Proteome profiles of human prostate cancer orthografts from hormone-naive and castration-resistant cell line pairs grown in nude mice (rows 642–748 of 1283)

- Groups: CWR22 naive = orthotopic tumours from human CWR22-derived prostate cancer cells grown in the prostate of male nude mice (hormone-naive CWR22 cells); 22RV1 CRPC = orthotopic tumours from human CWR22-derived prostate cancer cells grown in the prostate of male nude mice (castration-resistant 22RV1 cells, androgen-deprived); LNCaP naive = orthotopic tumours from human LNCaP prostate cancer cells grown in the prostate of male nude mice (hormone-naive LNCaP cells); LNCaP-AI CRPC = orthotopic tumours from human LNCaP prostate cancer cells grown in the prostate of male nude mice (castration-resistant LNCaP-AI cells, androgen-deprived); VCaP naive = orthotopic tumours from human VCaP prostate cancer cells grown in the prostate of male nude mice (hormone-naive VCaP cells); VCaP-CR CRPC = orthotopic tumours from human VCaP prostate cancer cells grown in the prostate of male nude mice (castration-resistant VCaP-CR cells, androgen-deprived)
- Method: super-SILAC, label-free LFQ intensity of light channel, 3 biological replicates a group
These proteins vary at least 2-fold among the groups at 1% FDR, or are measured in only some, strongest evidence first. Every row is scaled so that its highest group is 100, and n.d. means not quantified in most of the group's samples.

NPC2 (NPC intracellular cholesterol transporter 2): CWR22 naive = 26, 22RV1 CRPC = 29, LNCaP naive = n.d., LNCaP-AI CRPC = 100, VCaP naive = 18, VCaP-CR CRPC = 33; NIPSNAP2 (Protein NipSnap homolog 2): CWR22 naive = 61, 22RV1 CRPC = 78, LNCaP naive = 20, LNCaP-AI CRPC = 28, VCaP naive = 90, VCaP-CR CRPC = 100; CANX (Calnexin): CWR22 naive = 39, 22RV1 CRPC = 59, LNCaP naive = 25, LNCaP-AI CRPC = 31, VCaP naive = 100, VCaP-CR CRPC = 59; PTGR1 (Prostaglandin reductase 1): CWR22 naive = 30, 22RV1 CRPC = 26, LNCaP naive = n.d., LNCaP-AI CRPC = 14, VCaP naive = 28, VCaP-CR CRPC = 100; DCTPP1 (dCTP pyrophosphatase 1): CWR22 naive = 90, 22RV1 CRPC = 54, LNCaP naive = 100, LNCaP-AI CRPC = 50, VCaP naive = 27, VCaP-CR CRPC = 46; CRISP3 (Cysteine-rich secretory protein 3): CWR22 naive = n.d., 22RV1 CRPC = n.d., LNCaP naive = n.d., LNCaP-AI CRPC = n.d., VCaP naive = 100, VCaP-CR CRPC = 22; OXCT1 (Succinyl-CoA:3-ketoacid coenzyme A transferase 1, mitochondrial): CWR22 naive = 93, 22RV1 CRPC = 58, LNCaP naive = 100, LNCaP-AI CRPC = 39, VCaP naive = 30, VCaP-CR CRPC = 34; TARS1 (Threonine--tRNA ligase 1, cytoplasmic): CWR22 naive = 28, 22RV1 CRPC = 32, LNCaP naive = 58, LNCaP-AI CRPC = 100, VCaP naive = 36, VCaP-CR CRPC = 29; IKBIP (Inhibitor of nuclear factor kappa-B kinase-interacting protein): CWR22 naive = n.d., 22RV1 CRPC = 64, LNCaP naive = 46, LNCaP-AI CRPC = 100, VCaP naive = 27, VCaP-CR CRPC = 15; MMAB (Corrinoid adenosyltransferase MMAB): CWR22 naive = 70, 22RV1 CRPC = 100, LNCaP naive = 68, LNCaP-AI CRPC = 82, VCaP naive = 16, VCaP-CR CRPC = 24; ACIN1 (Apoptotic chromatin condensation inducer in the nucleus): CWR22 naive = 34, 22RV1 CRPC = n.d., LNCaP naive = 36, LNCaP-AI CRPC = 23, VCaP naive = 59, VCaP-CR CRPC = 100; ZNF346 (Zinc finger protein 346): CWR22 naive = 29, 22RV1 CRPC = 40, LNCaP naive = 34, LNCaP-AI CRPC = 19, VCaP naive = 54, VCaP-CR CRPC = 100; MACROD1 (ADP-ribose glycohydrolase MACROD1): CWR22 naive = 53, 22RV1 CRPC = 96, LNCaP naive = 24, LNCaP-AI CRPC = 100, VCaP naive = 93, VCaP-CR CRPC = 92; GNL1 (Guanine nucleotide-binding protein-like 1): CWR22 naive = 97, 22RV1 CRPC = 100, LNCaP naive = 47, LNCaP-AI CRPC = 42, VCaP naive = 35, VCaP-CR CRPC = 36; TREX1 (Three-prime repair exonuclease 1): CWR22 naive = 68, 22RV1 CRPC = 100, LNCaP naive = 37, LNCaP-AI CRPC = 86, VCaP naive = 26, VCaP-CR CRPC = 21; CCDC124 (Coiled-coil domain-containing protein 124): CWR22 naive = 16, 22RV1 CRPC = 56, LNCaP naive = 79, LNCaP-AI CRPC = 100, VCaP naive = 89, VCaP-CR CRPC = 88; LIPA (Lysosomal acid lipase/cholesteryl ester hydrolase): CWR22 naive = 48, 22RV1 CRPC = 22, LNCaP naive = 100, LNCaP-AI CRPC = 71, VCaP naive = 75, VCaP-CR CRPC = 71; SLC25A16 (Solute carrier family 25 member 16): CWR22 naive = 90, 22RV1 CRPC = 21, LNCaP naive = 100, LNCaP-AI CRPC = 86, VCaP naive = 60, VCaP-CR CRPC = 59; ASL (Argininosuccinate lyase): CWR22 naive = 78, 22RV1 CRPC = 49, LNCaP naive = 33, LNCaP-AI CRPC = 24, VCaP naive = 81, VCaP-CR CRPC = 100.
CFAP298 (Cilia- and flagella-associated protein 298): CWR22 naive = 17, 22RV1 CRPC = 81, LNCaP naive = 24, LNCaP-AI CRPC = 47, VCaP naive = 84, VCaP-CR CRPC = 100; FAM98B (Protein FAM98B): CWR22 naive = 36, 22RV1 CRPC = 100, LNCaP naive = 22, LNCaP-AI CRPC = 20, VCaP naive = 27, VCaP-CR CRPC = 58; ATP6AP2 (Renin receptor): CWR22 naive = n.d., 22RV1 CRPC = n.d., LNCaP naive = 100, LNCaP-AI CRPC = n.d., VCaP naive = n.d., VCaP-CR CRPC = 19; GLMN (Glomulin): CWR22 naive = 22, 22RV1 CRPC = 34, LNCaP naive = 100, LNCaP-AI CRPC = 34, VCaP naive = 57, VCaP-CR CRPC = 46; GBA1 (Lysosomal acid glucosylceramidase): CWR22 naive = 36, 22RV1 CRPC = 30, LNCaP naive = n.d., LNCaP-AI CRPC = 100, VCaP naive = 23, VCaP-CR CRPC = 21; TPMT (Thiopurine S-methyltransferase): CWR22 naive = 100, 22RV1 CRPC = 74, LNCaP naive = 71, LNCaP-AI CRPC = 62, VCaP naive = 27, VCaP-CR CRPC = 42; HIBCH (3-hydroxyisobutyryl-CoA hydrolase, mitochondrial): CWR22 naive = 50, 22RV1 CRPC = 61, LNCaP naive = 30, LNCaP-AI CRPC = 100, VCaP naive = 90, VCaP-CR CRPC = 94; SCCPDH (Saccharopine dehydrogenase-like oxidoreductase): CWR22 naive = 46, 22RV1 CRPC = 100, LNCaP naive = 24, LNCaP-AI CRPC = 27, VCaP naive = 54, VCaP-CR CRPC = 58; OSBPL8 (Oxysterol-binding protein-related protein 8): CWR22 naive = 61, 22RV1 CRPC = 49, LNCaP naive = 100, LNCaP-AI CRPC = 25, VCaP naive = 39, VCaP-CR CRPC = 35; LRRFIP1 (Leucine-rich repeat flightless-interacting protein 1): CWR22 naive = 36, 22RV1 CRPC = 33, LNCaP naive = 55, LNCaP-AI CRPC = 51, VCaP naive = 100, VCaP-CR CRPC = 82; GGH (Gamma-glutamyl hydrolase): CWR22 naive = 75, 22RV1 CRPC = 100, LNCaP naive = 75, LNCaP-AI CRPC = 80, VCaP naive = 41, VCaP-CR CRPC = 32; HSPH1 (Heat shock protein 105 kDa): CWR22 naive = 29, 22RV1 CRPC = 38, LNCaP naive = 71, LNCaP-AI CRPC = 100, VCaP naive = 65, VCaP-CR CRPC = 51; DERA (Deoxyribose-phosphate aldolase): CWR22 naive = 100, 22RV1 CRPC = 73, LNCaP naive = 30, LNCaP-AI CRPC = 27, VCaP naive = 69, VCaP-CR CRPC = 40; ZNF845 (Zinc finger protein 845): CWR22 naive = n.d., 22RV1 CRPC = n.d., LNCaP naive = n.d., LNCaP-AI CRPC = n.d., VCaP naive = 25, VCaP-CR CRPC = 100; ARF4 (ADP-ribosylation factor 4): CWR22 naive = 29, 22RV1 CRPC = 33, LNCaP naive = 54, LNCaP-AI CRPC = 53, VCaP naive = 100, VCaP-CR CRPC = 73; ARL3 (ADP-ribosylation factor-like protein 3): CWR22 naive = 24, 22RV1 CRPC = 27, LNCaP naive = 50, LNCaP-AI CRPC = 100, VCaP naive = 32, VCaP-CR CRPC = 46; ZNF772 (Zinc finger protein 772): CWR22 naive = n.d., 22RV1 CRPC = n.d., LNCaP naive = n.d., LNCaP-AI CRPC = n.d., VCaP naive = 18, VCaP-CR CRPC = 100; TM7SF2 (Delta(14)-sterol reductase TM7SF2): CWR22 naive = 19, 22RV1 CRPC = 52, LNCaP naive = n.d., LNCaP-AI CRPC = 51, VCaP naive = 68, VCaP-CR CRPC = 100; SOD1 (Superoxide dismutase [Cu-Zn]): CWR22 naive = 22, 22RV1 CRPC = 34, LNCaP naive = 26, LNCaP-AI CRPC = 74, VCaP naive = 56, VCaP-CR CRPC = 100.
TTC27 (Tetratricopeptide repeat protein 27): CWR22 naive = 28, 22RV1 CRPC = 24, LNCaP naive = 45, LNCaP-AI CRPC = 58, VCaP naive = 95, VCaP-CR CRPC = 100; PDZRN3 (E3 ubiquitin-protein ligase PDZRN3): CWR22 naive = n.d., 22RV1 CRPC = n.d., LNCaP naive = n.d., LNCaP-AI CRPC = n.d., VCaP naive = 23, VCaP-CR CRPC = 100; ITGAV (Integrin alpha-V): CWR22 naive = 74, 22RV1 CRPC = 100, LNCaP naive = 55, LNCaP-AI CRPC = 39, VCaP naive = 36, VCaP-CR CRPC = 33; UBE2T (Ubiquitin-conjugating enzyme E2 T): CWR22 naive = 58, 22RV1 CRPC = 95, LNCaP naive = 100, LNCaP-AI CRPC = 36, VCaP naive = 58, VCaP-CR CRPC = 19; ACADS (Short-chain specific acyl-CoA dehydrogenase, mitochondrial): CWR22 naive = 100, 22RV1 CRPC = 69, LNCaP naive = 52, LNCaP-AI CRPC = 22, VCaP naive = 37, VCaP-CR CRPC = 37; ERLIN2 (Erlin-2): CWR22 naive = 56, 22RV1 CRPC = 95, LNCaP naive = 100, LNCaP-AI CRPC = 72, VCaP naive = 55, VCaP-CR CRPC = 22; C11orf54 (Ester hydrolase C11orf54): CWR22 naive = 32, 22RV1 CRPC = 31, LNCaP naive = 33, LNCaP-AI CRPC = 48, VCaP naive = 100, VCaP-CR CRPC = 78; PCM1 (Pericentriolar material 1 protein): CWR22 naive = 100, 22RV1 CRPC = 79, LNCaP naive = 28, LNCaP-AI CRPC = 40, VCaP naive = 43, VCaP-CR CRPC = 20; PSMB3 (Proteasome subunit beta type-3): CWR22 naive = 24, 22RV1 CRPC = 27, LNCaP naive = 100, LNCaP-AI CRPC = 86, VCaP naive = 98, VCaP-CR CRPC = 96; MPI (Mannose-6-phosphate isomerase): CWR22 naive = 51, 22RV1 CRPC = 35, LNCaP naive = 94, LNCaP-AI CRPC = 42, VCaP naive = 89, VCaP-CR CRPC = 100; UIMC1 (BRCA1-A complex subunit RAP80): CWR22 naive = 26, 22RV1 CRPC = 21, LNCaP naive = 36, LNCaP-AI CRPC = 40, VCaP naive = 58, VCaP-CR CRPC = 100; LEMD2 (LEM domain-containing protein 2): CWR22 naive = 56, 22RV1 CRPC = 41, LNCaP naive = 33, LNCaP-AI CRPC = 24, VCaP naive = 100, VCaP-CR CRPC = 75; MGST3 (Glutathione S-transferase 3, mitochondrial): CWR22 naive = 39, 22RV1 CRPC = 100, LNCaP naive = 28, LNCaP-AI CRPC = 66, VCaP naive = n.d., VCaP-CR CRPC = n.d.; NFXL1 (NF-X1-type zinc finger protein NFXL1): CWR22 naive = 65, 22RV1 CRPC = 83, LNCaP naive = n.d., LNCaP-AI CRPC = 25, VCaP naive = 75, VCaP-CR CRPC = 100; RPL14 (Large ribosomal subunit protein eL14): CWR22 naive = 23, 22RV1 CRPC = n.d., LNCaP naive = 72, LNCaP-AI CRPC = n.d., VCaP naive = n.d., VCaP-CR CRPC = 100; NOM1 (Nucleolar MIF4G domain-containing protein 1): CWR22 naive = 48, 22RV1 CRPC = 100, LNCaP naive = 19, LNCaP-AI CRPC = 34, VCaP naive = 66, VCaP-CR CRPC = 87; HTATSF1 (17S U2 SnRNP complex component HTATSF1): CWR22 naive = 28, 22RV1 CRPC = 19, LNCaP naive = 56, LNCaP-AI CRPC = 50, VCaP naive = 59, VCaP-CR CRPC = 100; CCAR1 (Cell division cycle and apoptosis regulator protein 1): CWR22 naive = 47, 22RV1 CRPC = 35, LNCaP naive = 38, LNCaP-AI CRPC = 24, VCaP naive = 100, VCaP-CR CRPC = 89; UCHL5 (Ubiquitin carboxyl-terminal hydrolase isozyme L5): CWR22 naive = 65, 22RV1 CRPC = 100, LNCaP naive = 58, LNCaP-AI CRPC = n.d., VCaP naive = 46, VCaP-CR CRPC = 27.
CNOT3 (CCR4-NOT transcription complex subunit 3): CWR22 naive = 44, 22RV1 CRPC = 49, LNCaP naive = 45, LNCaP-AI CRPC = 32, VCaP naive = 97, VCaP-CR CRPC = 100; KRI1 (Protein KRI1 homolog): CWR22 naive = n.d., 22RV1 CRPC = 35, LNCaP naive = 49, LNCaP-AI CRPC = 100, VCaP naive = 20, VCaP-CR CRPC = 32; UBE2S (Ubiquitin-conjugating enzyme E2 S): CWR22 naive = 69, 22RV1 CRPC = n.d., LNCaP naive = 100, LNCaP-AI CRPC = 81, VCaP naive = 29, VCaP-CR CRPC = 21; DNTTIP1 (Deoxynucleotidyltransferase terminal-interacting protein 1): CWR22 naive = 41, 22RV1 CRPC = 31, LNCaP naive = 38, LNCaP-AI CRPC = 25, VCaP naive = 80, VCaP-CR CRPC = 100; PLIN3 (Perilipin-3): CWR22 naive = 40, 22RV1 CRPC = 31, LNCaP naive = 100, LNCaP-AI CRPC = 99, VCaP naive = 36, VCaP-CR CRPC = 33; APOO (MICOS complex subunit MIC26): CWR22 naive = 51, 22RV1 CRPC = 47, LNCaP naive = 34, LNCaP-AI CRPC = 100, VCaP naive = 27, VCaP-CR CRPC = 62; ACAA1 (3-ketoacyl-CoA thiolase, peroxisomal): CWR22 naive = 68, 22RV1 CRPC = 69, LNCaP naive = 100, LNCaP-AI CRPC = 45, VCaP naive = 41, VCaP-CR CRPC = 32; ADNP (Activity-dependent neuroprotector homeobox protein): CWR22 naive = 37, 22RV1 CRPC = 23, LNCaP naive = 44, LNCaP-AI CRPC = 35, VCaP naive = 57, VCaP-CR CRPC = 100; EZR (Ezrin): CWR22 naive = 41, 22RV1 CRPC = 100, LNCaP naive = 20, LNCaP-AI CRPC = 43, VCaP naive = 72, VCaP-CR CRPC = 85; NR2C2AP (Nuclear receptor 2C2-associated protein): CWR22 naive = 100, 22RV1 CRPC = 91, LNCaP naive = n.d., LNCaP-AI CRPC = 67, VCaP naive = 31, VCaP-CR CRPC = 30; ZNF616 (Zinc finger protein 616): CWR22 naive = n.d., 22RV1 CRPC = 17, LNCaP naive = n.d., LNCaP-AI CRPC = n.d., VCaP naive = 100, VCaP-CR CRPC = 78; TTC9C (Tetratricopeptide repeat protein 9C): CWR22 naive = 22, 22RV1 CRPC = 57, LNCaP naive = n.d., LNCaP-AI CRPC = 100, VCaP naive = 44, VCaP-CR CRPC = 71; ELOA (Elongin-A): CWR22 naive = 34, 22RV1 CRPC = 31, LNCaP naive = 22, LNCaP-AI CRPC = 25, VCaP naive = 84, VCaP-CR CRPC = 100; ECH1 (Delta(3,5)-Delta(2,4)-dienoyl-CoA isomerase, mitochondrial): CWR22 naive = 75, 22RV1 CRPC = 64, LNCaP naive = 89, LNCaP-AI CRPC = 100, VCaP naive = 52, VCaP-CR CRPC = 36; SH3GL1 (Endophilin-A2): CWR22 naive = 50, 22RV1 CRPC = 53, LNCaP naive = 100, LNCaP-AI CRPC = 90, VCaP naive = 31, VCaP-CR CRPC = 29; NUDT2 (Bis(5'-nucleosyl)-tetraphosphatase [asymmetrical]): CWR22 naive = n.d., 22RV1 CRPC = 21, LNCaP naive = 100, LNCaP-AI CRPC = 54, VCaP naive = 37, VCaP-CR CRPC = 26; PPT1 (Palmitoyl-protein thioesterase 1): CWR22 naive = 39, 22RV1 CRPC = 26, LNCaP naive = 100, LNCaP-AI CRPC = 67, VCaP naive = 54, VCaP-CR CRPC = 55; THEM4 (Acyl-coenzyme A thioesterase THEM4): CWR22 naive = 60, 22RV1 CRPC = 100, LNCaP naive = 53, LNCaP-AI CRPC = 84, VCaP naive = 25, VCaP-CR CRPC = 20; TUBGCP2 (Gamma-tubulin complex component 2): CWR22 naive = 100, 22RV1 CRPC = 91, LNCaP naive = 53, LNCaP-AI CRPC = 30, VCaP naive = 31, VCaP-CR CRPC = 25.
GOLGA5 (Golgin subfamily A member 5): CWR22 naive = 41, 22RV1 CRPC = 51, LNCaP naive = 78, LNCaP-AI CRPC = 100, VCaP naive = 37, VCaP-CR CRPC = 32; DHODH (Dihydroorotate dehydrogenase (quinone), mitochondrial): CWR22 naive = 47, 22RV1 CRPC = 47, LNCaP naive = 100, LNCaP-AI CRPC = 53, VCaP naive = 42, VCaP-CR CRPC = 28; PKP2 (Plakophilin-2): CWR22 naive = 100, 22RV1 CRPC = 21, LNCaP naive = 36, LNCaP-AI CRPC = 25, VCaP naive = 31, VCaP-CR CRPC = 53; AIMP2 (Aminoacyl tRNA synthase complex-interacting multifunctional protein 2): CWR22 naive = 100, 22RV1 CRPC = 60, LNCaP naive = n.d., LNCaP-AI CRPC = 89, VCaP naive = 17, VCaP-CR CRPC = n.d.; EARS2 (Nondiscriminating glutamyl-tRNA synthetase EARS2, mitochondrial): CWR22 naive = 53, 22RV1 CRPC = 62, LNCaP naive = 100, LNCaP-AI CRPC = 57, VCaP naive = 27, VCaP-CR CRPC = 27; ACOT8 (Acyl-coenzyme A thioesterase 8): CWR22 naive = 100, 22RV1 CRPC = 71, LNCaP naive = 20, LNCaP-AI CRPC = 53, VCaP naive = 92, VCaP-CR CRPC = 84; SARG (Specifically androgen-regulated gene protein): CWR22 naive = 39, 22RV1 CRPC = 35, LNCaP naive = 52, LNCaP-AI CRPC = 39, VCaP naive = 100, VCaP-CR CRPC = 87; LAMP2 (Lysosome-associated membrane glycoprotein 2): CWR22 naive = 23, 22RV1 CRPC = 26, LNCaP naive = 100, LNCaP-AI CRPC = 67, VCaP naive = 35, VCaP-CR CRPC = 33; KTN1 (Kinectin): CWR22 naive = 45, 22RV1 CRPC = 41, LNCaP naive = 100, LNCaP-AI CRPC = 81, VCaP naive = 70, VCaP-CR CRPC = 90; KHDRBS3 (KH domain-containing, RNA-binding, signal transduction-associated protein 3): CWR22 naive = n.d., 22RV1 CRPC = n.d., LNCaP naive = 22, LNCaP-AI CRPC = n.d., VCaP naive = 78, VCaP-CR CRPC = 100; UQCRC1 (Cytochrome b-c1 complex subunit 1, mitochondrial): CWR22 naive = 100, 22RV1 CRPC = 81, LNCaP naive = 49, LNCaP-AI CRPC = 70, VCaP naive = 32, VCaP-CR CRPC = 38; RASEF (Ras and EF-hand domain-containing protein): CWR22 naive = n.d., 22RV1 CRPC = 23, LNCaP naive = 100, LNCaP-AI CRPC = 52, VCaP naive = 39, VCaP-CR CRPC = 63; RNPEP (Aminopeptidase B): CWR22 naive = 100, 22RV1 CRPC = 95, LNCaP naive = 98, LNCaP-AI CRPC = 35, VCaP naive = 70, VCaP-CR CRPC = 99; PLOD2 (Procollagen-lysine,2-oxoglutarate 5-dioxygenase 2): CWR22 naive = 100, 22RV1 CRPC = 14, LNCaP naive = n.d., LNCaP-AI CRPC = n.d., VCaP naive = 28, VCaP-CR CRPC = n.d.; CLIP1 (CAP-Gly domain-containing linker protein 1): CWR22 naive = 100, 22RV1 CRPC = 64, LNCaP naive = 72, LNCaP-AI CRPC = 48, VCaP naive = 29, VCaP-CR CRPC = 28; ITPR3 (Inositol 1,4,5-trisphosphate-gated calcium channel ITPR3): CWR22 naive = 29, 22RV1 CRPC = 24, LNCaP naive = 19, LNCaP-AI CRPC = 29, VCaP naive = 100, VCaP-CR CRPC = 39; DUS1L (tRNA-dihydrouridine(16/17) synthase [NAD(P)(+)]-like): CWR22 naive = 100, 22RV1 CRPC = 44, LNCaP naive = 38, LNCaP-AI CRPC = 18, VCaP naive = 78, VCaP-CR CRPC = 61; PIN1 (Peptidyl-prolyl cis-trans isomerase NIMA-interacting 1): CWR22 naive = 47, 22RV1 CRPC = 21, LNCaP naive = 29, LNCaP-AI CRPC = 100, VCaP naive = n.d., VCaP-CR CRPC = 20; NFU1 (NFU1 iron-sulfur cluster scaffold homolog, mitochondrial): CWR22 naive = 34, 22RV1 CRPC = 46, LNCaP naive = 20, LNCaP-AI CRPC = 100, VCaP naive = 29, VCaP-CR CRPC = 40.
TOM1 (Target of Myb1 membrane trafficking protein): CWR22 naive = 25, 22RV1 CRPC = 36, LNCaP naive = 100, LNCaP-AI CRPC = 80, VCaP naive = 34, VCaP-CR CRPC = 36; THOC5 (THO complex subunit 5): CWR22 naive = 59, 22RV1 CRPC = 71, LNCaP naive = 32, LNCaP-AI CRPC = 33, VCaP naive = 90, VCaP-CR CRPC = 100; SPG7 (Mitochondrial inner membrane m-AAA protease component paraplegin): CWR22 naive = 39, 22RV1 CRPC = 100, LNCaP naive = 84, LNCaP-AI CRPC = 72, VCaP naive = n.d., VCaP-CR CRPC = n.d.; IPO5 (Importin-5): CWR22 naive = 59, 22RV1 CRPC = 74, LNCaP naive = 27, LNCaP-AI CRPC = 30, VCaP naive = 82, VCaP-CR CRPC = 100; TUBGCP3 (Gamma-tubulin complex component 3): CWR22 naive = 86, 22RV1 CRPC = 100, LNCaP naive = 34, LNCaP-AI CRPC = 17, VCaP naive = 33, VCaP-CR CRPC = 32; SNX1 (Sorting nexin-1): CWR22 naive = 52, 22RV1 CRPC = 52, LNCaP naive = 74, LNCaP-AI CRPC = 32, VCaP naive = 82, VCaP-CR CRPC = 100; RNF113A (E3 ubiquitin-protein ligase RNF113A): CWR22 naive = 53, 22RV1 CRPC = 33, LNCaP naive = 100, LNCaP-AI CRPC = 48, VCaP naive = 20, VCaP-CR CRPC = 30; H1-6 (Histone H1t): CWR22 naive = 18, 22RV1 CRPC = 100, LNCaP naive = n.d., LNCaP-AI CRPC = 72, VCaP naive = n.d., VCaP-CR CRPC = n.d.; SPINDOC (Spindlin interactor and repressor of chromatin-binding protein): CWR22 naive = 17, 22RV1 CRPC = n.d., LNCaP naive = n.d., LNCaP-AI CRPC = n.d., VCaP naive = 52, VCaP-CR CRPC = 100; PMM2 (Phosphomannomutase 2): CWR22 naive = 100, 22RV1 CRPC = 44, LNCaP naive = 57, LNCaP-AI CRPC = 28, VCaP naive = 25, VCaP-CR CRPC = 22; CLASP2 (CLIP-associating protein 2): CWR22 naive = 29, 22RV1 CRPC = 40, LNCaP naive = 77, LNCaP-AI CRPC = 69, VCaP naive = 91, VCaP-CR CRPC = 100; TOR1A (Torsin-1A): CWR22 naive = 57, 22RV1 CRPC = 43, LNCaP naive = 31, LNCaP-AI CRPC = 20, VCaP naive = 100, VCaP-CR CRPC = 44.